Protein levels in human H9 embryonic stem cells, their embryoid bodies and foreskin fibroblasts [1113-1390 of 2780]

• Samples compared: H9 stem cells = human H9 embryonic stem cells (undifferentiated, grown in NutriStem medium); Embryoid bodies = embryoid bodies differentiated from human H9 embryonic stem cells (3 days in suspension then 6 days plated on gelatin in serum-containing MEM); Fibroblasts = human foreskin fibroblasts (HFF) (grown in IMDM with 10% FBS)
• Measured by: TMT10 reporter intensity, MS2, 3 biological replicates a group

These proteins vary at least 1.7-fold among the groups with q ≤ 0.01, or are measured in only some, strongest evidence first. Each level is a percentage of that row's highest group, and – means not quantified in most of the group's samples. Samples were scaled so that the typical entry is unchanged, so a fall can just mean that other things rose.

| symbol | name | H9 stem cells | Embryoid bodies | Fibroblasts |
| --- | --- | --- | --- | --- |
| CBX1 | Chromobox protein homolog 1 | 75 | 100 | 43 |
| ACTG1 | Actin, cytoplasmic 2 | 44 | 59 | 100 |
| ENPP2 | Autotaxin | 39 | 52 | 100 |
| GRPEL2 | GrpE protein homolog 2, mitochondrial | 100 | 74 | 42 |
| MAP7 | Ensconsin | 100 | 52 | 45 |
| SNX18 | Sorting nexin-18 | 44 | 55 | 100 |
| RAB6B | Ras-related protein Rab-6B | 74 | 100 | 41 |
| PXK | PX domain-containing protein kinase-like protein | 45 | 50 | 100 |
| SHCBP1 | SHC SH2 domain-binding protein 1 | 54 | 43 | 100 |
| ORC6 | Origin recognition complex subunit 6 | 100 | 71 | 43 |
| GAP43 | Neuromodulin | 100 | 98 | 44 |
| TOLLIP | Toll-interacting protein | 44 | 63 | 100 |
| SRXN1 | Sulfiredoxin-1 | 48 | 38 | 100 |
| CAP1 | Adenylyl cyclase-associated protein 1 | 45 | 48 | 100 |
| ARHGAP1 | Rho GTPase-activating protein 1 | 50 | 45 | 100 |
| IGFBP7 | Insulin-like growth factor-binding protein 7 | 40 | 54 | 100 |
| PHGDH | D-3-phosphoglycerate dehydrogenase | 100 | 91 | 45 |
| TXLNG | Gamma-taxilin | 100 | 58 | 45 |
| DECR1 | 2,4-dienoyl-CoA reductase [(3E)-enoyl-CoA-producing], mitochondrial | 44 | 53 | 100 |
| ARPC2 | Actin-related protein 2/3 complex subunit 2 | 45 | 47 | 100 |
| TPD52L2 | Tumor protein D54 | 46 | 48 | 100 |
| BBS1 | BBSome complex member BBS1 | 43 | 83 | 100 |
| CA3 | Carbonic anhydrase 3 | 41 | 100 | 47 |
| ARL4C | ADP-ribosylation factor-like protein 4C | 42 | 100 | 48 |
| NDFIP1 | NEDD4 family-interacting protein 1 | 51 | 41 | 100 |
| CEBPZ | CCAAT/enhancer-binding protein zeta | 100 | 61 | 45 |
| ALAD | Delta-aminolevulinic acid dehydratase | 44 | 55 | 100 |
| ARL6IP5 | PRA1 family protein 3 | 43 | 55 | 100 |
| SMARCC1 | SWI/SNF complex subunit SMARCC1 | 93 | 100 | 45 |
| PRRX2 | Paired mesoderm homeobox protein 2 | 37 | 36 | 100 |
| TXNRD1 | Thioredoxin reductase 1, cytoplasmic | 45 | 51 | 100 |
| NOTCH2 | Neurogenic locus notch homolog protein 2 | 45 | 45 | 100 |
| SYDE1 | Rho GTPase-activating protein SYDE1 | 42 | 44 | 100 |
| MCM7 | DNA replication licensing factor MCM7 | 100 | 89 | 45 |
| ASAP1 | Arf-GAP with SH3 domain, ANK repeat and PH domain-containing protein 1 | 40 | 61 | 100 |
| VAMP8 | Vesicle-associated membrane protein 8 | 100 | 65 | 42 |
| CLYBL | Citramalyl-CoA lyase, mitochondrial | 73 | 100 | 45 |
| FLRT3 | Leucine-rich repeat transmembrane protein FLRT3 | 36 | 100 | 40 |
| LRP4 | Low-density lipoprotein receptor-related protein 4 | 43 | 61 | 100 |
| ZEB2 | Zinc finger E-box-binding homeobox 2 | 41 | 100 | 66 |
| VRK1 | Serine/threonine-protein kinase VRK1 | 100 | 97 | 46 |
| TGIF1 | Homeobox protein TGIF1 | 100 | 72 | 40 |
| PINX1 | PIN2/TERF1-interacting telomerase inhibitor 1 | 100 | 50 | 46 |
| PURB | Transcriptional regulator protein Pur-beta | 45 | 59 | 100 |
| FGGY | FGGY carbohydrate kinase domain-containing protein | 100 | 93 | 43 |
| RAB2A | Ras-related protein Rab-2A | 46 | 49 | 100 |
| TAP1 | Antigen peptide transporter 1 | 47 | 42 | 100 |
| RASA4/RASA4B | Ras GTPase-activating protein 4 | 38 | 37 | 100 |
| CEBPB | CCAAT/enhancer-binding protein beta | 45 | 44 | 100 |
| AKT3 | RAC-gamma serine/threonine-protein kinase | 45 | 81 | 100 |
| LYSMD2 | LysM and putative peptidoglycan-binding domain-containing protein 2 | 40 | 46 | 100 |
| RAP1GDS1 | Rap1 GTPase-GDP dissociation stimulator 1 | 46 | 50 | 100 |
| HNRNPA0 | Heterogeneous nuclear ribonucleoprotein A0 | 91 | 100 | 46 |
| MTHFS | 5-formyltetrahydrofolate cyclo-ligase | 100 | 79 | 45 |
| AP1S1 | AP-1 complex subunit sigma-1A | 40 | 46 | 100 |
| MDN1 | Midasin | 100 | 83 | 46 |
| COG8 | Conserved oligomeric Golgi complex subunit 8 | 46 | 47 | 100 |
| CRIP1 | Cysteine-rich protein 1 | 42 | 66 | 100 |
| COMMD8 | COMM domain-containing protein 8 | 38 | 54 | 100 |
| FHIP2A | FHF complex subunit HOOK interacting protein 2A | 46 | 48 | 100 |
| SLC16A7 | Monocarboxylate transporter 2 | 31 | 41 | 100 |
| TGFB1 | Transforming growth factor beta-1 proprotein | 44 | 69 | 100 |
| ARVCF | Splicing regulator ARVCF | 84 | 100 | 46 |
| SFXN4 | Sideroflexin-4 | 39 | 43 | 100 |
| ANTXR2 | Anthrax toxin receptor 2 | 16 | 36 | 100 |
| SLC12A4 | Solute carrier family 12 member 4 | 46 | 50 | 100 |
| CTTN | Src substrate cortactin | 45 | 46 | 100 |
| PHLDB1 | Pleckstrin homology-like domain family B member 1 | 46 | 47 | 100 |
| PACS1 | Phosphofurin acidic cluster sorting protein 1 | 45 | 66 | 100 |
| TMEM87B | Transmembrane protein 87B | 44 | 45 | 100 |
| NAGK | N-acetyl-D-glucosamine kinase | 46 | 49 | 100 |
| AK4 | Adenylate kinase 4, mitochondrial | 100 | 70 | 45 |
| DAPK1 | Death-associated protein kinase 1 | 100 | 61 | 45 |
| DPYSL3 | Dihydropyrimidinase-related protein 3 | 100 | 84 | 46 |
| SRGAP3 | SLIT-ROBO Rho GTPase-activating protein 3 | 40 | 100 | 61 |
| SNRNP35 | U11/U12 small nuclear ribonucleoprotein 35 kDa protein | 32 | 41 | 100 |
| ATG4C | Cysteine protease ATG4C | 42 | 46 | 100 |
| ORC3 | Origin recognition complex subunit 3 | 100 | 81 | 46 |
| FBLN5 | Fibulin-5 | 38 | 39 | 100 |
| HSPG2 | Basement membrane-specific heparan sulfate proteoglycan core protein | 45 | 76 | 100 |
| F11 | Coagulation factor XI | 43 | 47 | 100 |
| GINS2 | DNA replication complex GINS protein PSF2 | 100 | 79 | 39 |
| ZNF740 | Zinc finger protein 740 | 66 | 100 | 42 |
| MKI67 | Proliferation marker protein Ki-67 | 100 | 55 | 46 |
| MTDH | Protein LYRIC | 46 | 51 | 100 |
| FREM2 | FRAS1-related extracellular matrix protein 2 | 49 | 100 | 47 |
| RNF14 | E3 ubiquitin-protein ligase RNF14 | 46 | 50 | 100 |
| VPS26C | Vacuolar protein sorting-associated protein 26C | 38 | 49 | 100 |
| B4GALT1 | Beta-1,4-galactosyltransferase 1 | 46 | 51 | 100 |
| NAP1L5 | Nucleosome assembly protein 1-like 5 | 35 | 67 | 100 |
| ALPL | Alkaline phosphatase, tissue-nonspecific isozyme | 100 | 87 | 42 |
| WDHD1 | WD repeat and HMG-box DNA-binding protein 1 | 100 | 96 | 47 |
| SLC35B2 | Adenosine 3'-phospho 5'-phosphosulfate transporter 1 | 45 | 45 | 100 |
| UBE3C | Ubiquitin-protein ligase E3C | 47 | 49 | 100 |
| SYN1 | Synapsin-1 | 100 | 44 | 53 |
| GSTM2 | Glutathione S-transferase Mu 2 | 47 | 100 | 97 |
| COMMD4 | COMM domain-containing protein 4 | 43 | 58 | 100 |
| SP8/SP9 | Transcription factor Sp8 | 45 | 100 | 40 |
| ZNF521 | Zinc finger protein 521 | 47 | 100 | 44 |
| DNAJB2 | DnaJ homolog subfamily B member 2 | 44 | 50 | 100 |
| SLC41A3 | Solute carrier family 41 member 3 | 42 | 61 | 100 |
| MCM4 | DNA replication licensing factor MCM4 | 100 | 84 | 46 |
| SLC9A1 | Sodium/hydrogen exchanger 1 | 51 | 44 | 100 |
| SLC25A12 | Electrogenic aspartate/glutamate antiporter SLC25A12, mitochondrial | 46 | 54 | 100 |
| GPATCH4 | G patch domain-containing protein 4 | 100 | 52 | 47 |
| IFITM3 | Interferon-induced transmembrane protein 3 | 49 | 39 | 100 |
| AZGP1 | Zinc-alpha-2-glycoprotein | 100 | 33 | 51 |
| ATAT1 | Alpha-tubulin N-acetyltransferase 1 | 73 | 100 | 44 |
| CP | Ceruloplasmin | 75 | 100 | 34 |
| TRIM22 | E3 ubiquitin-protein ligase TRIM22 | 61 | 43 | 100 |
| ARPC4 | Actin-related protein 2/3 complex subunit 4 | 47 | 49 | 100 |
| DNAJB12 | DnaJ homolog subfamily B member 12 | 64 | 46 | 100 |
| ALDOB | Fructose-bisphosphate aldolase B | 46 | 43 | 100 |
| FYCO1 | FYVE and coiled-coil domain-containing protein 1 | 45 | 50 | 100 |
| ZMYND8 | Zinc finger MYND-type containing 8 | 100 | 93 | 47 |
| PDLIM5 | PDZ and LIM domain protein 5 | 47 | 86 | 100 |
| CYFIP2 | Cytoplasmic FMR1-interacting protein 2 | 92 | 100 | 45 |
| ECE1 | Endothelin-converting enzyme 1 | 47 | 49 | 100 |
| BACH2 | Transcription regulator protein BACH2 | 43 | 100 | 37 |
| HDGFL3 | Hepatoma-derived growth factor-related protein 3 | 66 | 100 | 43 |
| FAT4 | Protocadherin Fat 4 | 33 | 44 | 100 |
| BRWD1 | Bromodomain and WD repeat-containing protein 1 | 100 | 87 | 39 |
| SMARCA4 | SWI/SNF-related matrix-associated actin-dependent regulator of chromatin subfamily A member 4 | 91 | 100 | 47 |
| AKAP11 | A-kinase anchor protein 11 | 54 | 45 | 100 |
| LIG3 | DNA ligase 3 | 85 | 100 | 47 |
| SERPING1 | Plasma protease C1 inhibitor | 74 | 100 | 45 |
| NFATC2IP | NFATC2-interacting protein | 100 | 62 | 43 |
| NUCKS1 | Nuclear ubiquitous casein and cyclin-dependent kinase substrate 1 | 71 | 100 | 42 |
| MXRA7 | Matrix-remodeling-associated protein 7 | 18 | 64 | 100 |
| NOLC1 | Nucleolar and coiled-body phosphoprotein 1 | 100 | 69 | 46 |
| HYI | Putative hydroxypyruvate isomerase | 38 | 67 | 100 |
| RBM47 | RNA-binding protein 47 | 100 | 57 | 41 |
| PPP1R14C | Protein phosphatase 1 regulatory subunit 14C | 35 | 100 | 61 |
| DNA2 | DNA replication ATP-dependent helicase/nuclease DNA2 | 100 | 57 | 46 |
| EML1 | Echinoderm microtubule-associated protein-like 1 | 46 | 100 | 71 |
| HSPE1 | 10 kDa heat shock protein, mitochondrial | 100 | 73 | 44 |
| PIEZO1 | Piezo-type mechanosensitive ion channel component 1 | 44 | 57 | 100 |
| ABCD1 | ATP-binding cassette sub-family D member 1 | 44 | 100 | 78 |
| PRKCE | Protein kinase C epsilon type | 33 | 52 | 100 |
| SYNE2 | Nesprin-2 | 61 | 100 | 46 |
| SPINT1 | Kunitz-type protease inhibitor 1 | 100 | 56 | 47 |
| TES | Testin | 46 | 62 | 100 |
| STON1 | Stonin-1 | 47 | 100 | 50 |
| HS6ST2 | Heparan-sulfate 6-O-sulfotransferase 2 | 52 | 100 | 43 |
| LAMB2 | Laminin subunit beta-2 | 100 | 46 | 72 |
| HMGA1 | High mobility group protein HMG-I/HMG-Y | 100 | 86 | 44 |
| SEC14L1 | SEC14-like protein 1 | 53 | 47 | 100 |
| ZNF146 | Zinc finger protein OZF | 96 | 100 | 46 |
| ZNF768 | Zinc finger protein 768 | 88 | 100 | 45 |
| ATXN7L3B | Ataxin-7-like protein 3B | 100 | 82 | 46 |
| PDK1 | [Pyruvate dehydrogenase (acetyl-transferring)] kinase isozyme 1, mitochondrial | 60 | 100 | 46 |
| DUSP1 | Dual specificity protein phosphatase 1 | 39 | 37 | 100 |
| SLC9A7 | Sodium/hydrogen exchanger 7 | 41 | 45 | 100 |
| PCDH19 | Protocadherin-19 | 37 | 100 | 37 |
| RAD23A | UV excision repair protein RAD23 homolog A | 46 | 60 | 100 |
| JCAD | Junctional cadherin 5-associated protein | 44 | 63 | 100 |
| ZNF589 | Zinc finger protein 589 | 100 | 55 | 42 |
| MICALL2 | MICAL-like protein 2 | 44 | 49 | 100 |
| PPM1F | Protein phosphatase 1F | 46 | 64 | 100 |
| ARID3A | AT-rich interactive domain-containing protein 3A | 74 | 100 | 46 |
| OCLN | Occludin | 99 | 100 | 48 |
| KIF26B | Kinesin-like protein KIF26B | 30 | 43 | 100 |
| GALC | Galactocerebrosidase | 42 | 100 | 55 |
| VAV1 | Proto-oncogene vav | 93 | 100 | 41 |
| MOCS2 | Molybdopterin synthase catalytic subunit | 41 | 53 | 100 |
| PTBP2 | Polypyrimidine tract-binding protein 2 | 98 | 100 | 48 |
| CRYM | Ketimine reductase mu-crystallin | 100 | 79 | 42 |
| GOLM1 | Golgi membrane protein 1 | 100 | 54 | 46 |
| CHD7 | Chromodomain-helicase-DNA-binding protein 7 | 100 | 99 | 48 |
| TNRC6A | Trinucleotide repeat-containing gene 6A protein | 51 | 43 | 100 |
| ADNP2 | Activity-dependent neuroprotector homeobox protein 2 | 100 | 82 | 46 |
| CLIC6 | Chloride intracellular channel protein 6 | 35 | 100 | 31 |
| CLIC1 | Chloride intracellular channel protein 1 | 48 | 50 | 100 |
| HEXB | Beta-hexosaminidase subunit beta | 47 | 61 | 100 |
| GAS2L1 | GAS2-like protein 1 | 37 | 35 | 100 |
| PLK1 | Serine/threonine-protein kinase PLK1 | 100 | 59 | 47 |
| NFKBIB | NF-kappa-B inhibitor beta | 41 | 40 | 100 |
| ZNF761 | Zinc finger protein 761 | 100 | 84 | 39 |
| LGALS8 | Galectin-8 | 45 | 67 | 100 |
| SLC1A5 | Neutral amino acid transporter B(0) | 100 | 47 | 83 |
| SIGIRR | Single Ig IL-1-related receptor | 100 | 36 | 28 |
| STEAP2 | Metalloreductase STEAP2 | 48 | 36 | 100 |
| FHIP2B | FHF complex subunit HOOK-interacting protein 2B | 45 | 49 | 100 |
| ARG2 | Arginase-2, mitochondrial | 100 | 73 | 47 |
| GNA11 | Guanine nucleotide-binding protein subunit alpha-11 | 48 | 49 | 100 |
| TRAM1 | Translocating chain-associated membrane protein 1 | 48 | 49 | 100 |
| PSMD9 | 26S proteasome non-ATPase regulatory subunit 9 | 45 | 63 | 100 |
| TMEM192 | Transmembrane protein 192 | 44 | 61 | 100 |
| POLA1 | DNA polymerase alpha catalytic subunit | 100 | 82 | 47 |
| MCM3 | DNA replication licensing factor MCM3 | 100 | 80 | 47 |
| ZNF516 | Zinc finger protein 516 | 47 | 100 | 55 |
| PARP10 | Protein mono-ADP-ribosyltransferase PARP10 | 36 | 46 | 100 |
| LMNB1 | Lamin-B1 | 77 | 100 | 47 |
| AGRN | Agrin | 72 | 100 | 47 |
| PCDH18 | Protocadherin-18 | 78 | 47 | 100 |
| LSR | Lipolysis-stimulated lipoprotein receptor | 100 | 72 | 47 |
| ANO10 | Anoctamin-10 | 56 | 47 | 100 |
| RBCK1 | RanBP-type and C3HC4-type zinc finger-containing protein 1 | 47 | 47 | 100 |
| ARSA | Arylsulfatase A | 44 | 64 | 100 |
| KLHL15 | Kelch-like protein 15 | 46 | 41 | 100 |
| CREB3L2 | Cyclic AMP-responsive element-binding protein 3-like protein 2 | 45 | 42 | 100 |
| FASN | Fatty acid synthase | 100 | 63 | 47 |
| VCAN | Versican core protein | 58 | 100 | 47 |
| PTN | Pleiotrophin | 96 | 100 | 44 |
| MET | Hepatocyte growth factor receptor | 51 | 47 | 100 |
| PAGR1 | PAXIP1-associated glutamate-rich protein 1 | 100 | 74 | 44 |
| CADM4 | Cell adhesion molecule 4 | 80 | 100 | 45 |
| CCND2 | G1/S-specific cyclin-D2 | 60 | 100 | 30 |
| DDX21 | Nucleolar RNA helicase 2 | 100 | 55 | 47 |
| RNMT | mRNA cap guanine-N(7) methyltransferase | 90 | 100 | 48 |
| KCTD10 | BTB/POZ domain-containing adapter for CUL3-mediated RhoA degradation protein 3 | 63 | 47 | 100 |
| CAPN5 | Calpain-5 | 58 | 47 | 100 |
| UBE2S | Ubiquitin-conjugating enzyme E2 S | 100 | 52 | 48 |
| KLRG2 | Killer cell lectin-like receptor subfamily G member 2 | 100 | 57 | 42 |
| LZTFL1 | Leucine zipper transcription factor-like protein 1 | 47 | 100 | 64 |
| GIT2 | ARF GTPase-activating protein GIT2 | 48 | 53 | 100 |
| PBRM1 | Protein polybromo-1 | 80 | 100 | 47 |
| COL26A1 | Collagen alpha-1(XXVI) chain | 45 | 100 | 49 |
| STING1 | Stimulator of interferon genes protein | 46 | 44 | 100 |
| FHL1 | Four and a half LIM domains protein 1 | 48 | 95 | 100 |
| CSGALNACT2 | Chondroitin sulfate N-acetylgalactosaminyltransferase 2 | 40 | 43 | 100 |
| KRT18 | Keratin, type I cytoskeletal 18 | 68 | 100 | 47 |
| GLIPR2 | Golgi-associated plant pathogenesis-related protein 1 | 47 | 66 | 100 |
| SLC29A1 | Equilibrative nucleoside transporter 1 | 100 | 43 | 58 |
| LAMP2 | Lysosome-associated membrane glycoprotein 2 | 39 | 50 | 100 |
| NCAN | Neurocan core protein | 39 | 100 | 43 |
| UEVLD | Ubiquitin-conjugating enzyme E2 variant 3 | 48 | 51 | 100 |
| TSC22D4 | TSC22 domain family protein 4 | 45 | 52 | 100 |
| MYO1B | Unconventional myosin-Ib | 49 | 48 | 100 |
| STAT1 | Signal transducer and activator of transcription 1-alpha/beta | 50 | 48 | 100 |
| SIRT1 | NAD-dependent protein deacetylase sirtuin-1 | 100 | 68 | 47 |
| TMSB4X | Thymosin beta-4 | 36 | 52 | 100 |
| GOLIM4 | Golgi integral membrane protein 4 | 48 | 51 | 100 |
| SV2A | Synaptic vesicle glycoprotein 2A | 100 | 86 | 46 |
| SET/SETSIP | Protein SET | 100 | 86 | 48 |
| DCBLD1 | Discoidin, CUB and LCCL domain-containing protein 1 | 34 | 39 | 100 |
| ERGIC2 | Endoplasmic reticulum-Golgi intermediate compartment protein 2 | 47 | 55 | 100 |
| PTTG1IP | Pituitary tumor-transforming gene 1 protein-interacting protein | 47 | 52 | 100 |
| PDE4DIP | Myomegalin | 48 | 51 | 100 |
| ALDH2 | Aldehyde dehydrogenase, mitochondrial | 61 | 100 | 47 |
| GLT8D1 | Glycosyltransferase 8 domain-containing protein 1 | 44 | 48 | 100 |
| UBA2 | SUMO-activating enzyme subunit 2 | 76 | 100 | 48 |
| SSB | Lupus La protein | 100 | 98 | 49 |
| TTC33 | Tetratricopeptide repeat protein 33 | 59 | 100 | 46 |
| FCHSD1 | F-BAR and double SH3 domains protein 1 | 48 | 46 | 100 |
| NTM | Neurotrimin | 43 | 53 | 100 |
| DZIP1 | Cilium assembly protein DZIP1 | 100 | 85 | 44 |
| OSBPL5 | Oxysterol-binding protein-related protein 5 | 48 | 46 | 100 |
| MID1IP1 | Mid1-interacting protein 1 | 100 | 50 | 48 |
| COMMD7 | COMM domain-containing protein 7 | 43 | 61 | 100 |
| PAIP2 | Polyadenylate-binding protein-interacting protein 2 | 100 | 56 | 46 |
| SHFL | Shiftless antiviral inhibitor of ribosomal frameshifting protein | 59 | 39 | 100 |
| ARRB2 | Beta-arrestin-2 | 87 | 100 | 48 |
| MYL12A/MYL12B | Myosin regulatory light chain 12A | 48 | 62 | 100 |
| ARHGEF26 | Rho guanine nucleotide exchange factor 26 | 100 | 84 | 45 |
| MLKL | Mixed lineage kinase domain-like protein | 48 | 46 | 100 |
| ASAP2 | Arf-GAP with SH3 domain, ANK repeat and PH domain-containing protein 2 | 47 | 77 | 100 |
| PTMA | Prothymosin alpha | 87 | 100 | 47 |
| MACIR | Macrophage immunometabolism regulator | 42 | 47 | 100 |
| CANT1 | Soluble calcium-activated nucleotidase 1 | 48 | 53 | 100 |
| MIER3 | Mesoderm induction early response protein 3 | 97 | 100 | 43 |
| IDH2 | Isocitrate dehydrogenase [NADP], mitochondrial | 48 | 100 | 57 |
| MFSD11 | UNC93-like protein MFSD11 | 46 | 47 | 100 |
| SRPRA | Signal recognition particle receptor subunit alpha | 52 | 49 | 100 |
| ACYP2 | Acylphosphatase-2 | 45 | 57 | 100 |
| SLCO2A1 | Solute carrier organic anion transporter family member 2A1 | 37 | 69 | 100 |
| METAP2 | Methionine aminopeptidase 2 | 100 | 71 | 48 |
| CHAF1A | Chromatin assembly factor 1 subunit A | 100 | 74 | 48 |
| SYNJ1 | Synaptojanin-1 | 49 | 48 | 100 |
| ZMAT3 | Zinc finger matrin-type protein 3 | 41 | 58 | 100 |
| DEK | Protein DEK | 83 | 100 | 48 |
| SEPTIN11 | Septin-11 | 48 | 69 | 100 |
| CRMP1 | Dihydropyrimidinase-related protein 1 | 100 | 92 | 49 |
| MAP4 | Microtubule-associated protein | 51 | 49 | 100 |
| DHCR7 | 7-dehydrocholesterol reductase | 100 | 74 | 48 |
| ITM2C | Integral membrane protein 2C | 100 | 49 | 54 |
| SGPP1 | Sphingosine-1-phosphate phosphatase 1 | 47 | 46 | 100 |
| MRPL55 | Large ribosomal subunit protein mL55 | 41 | 47 | 100 |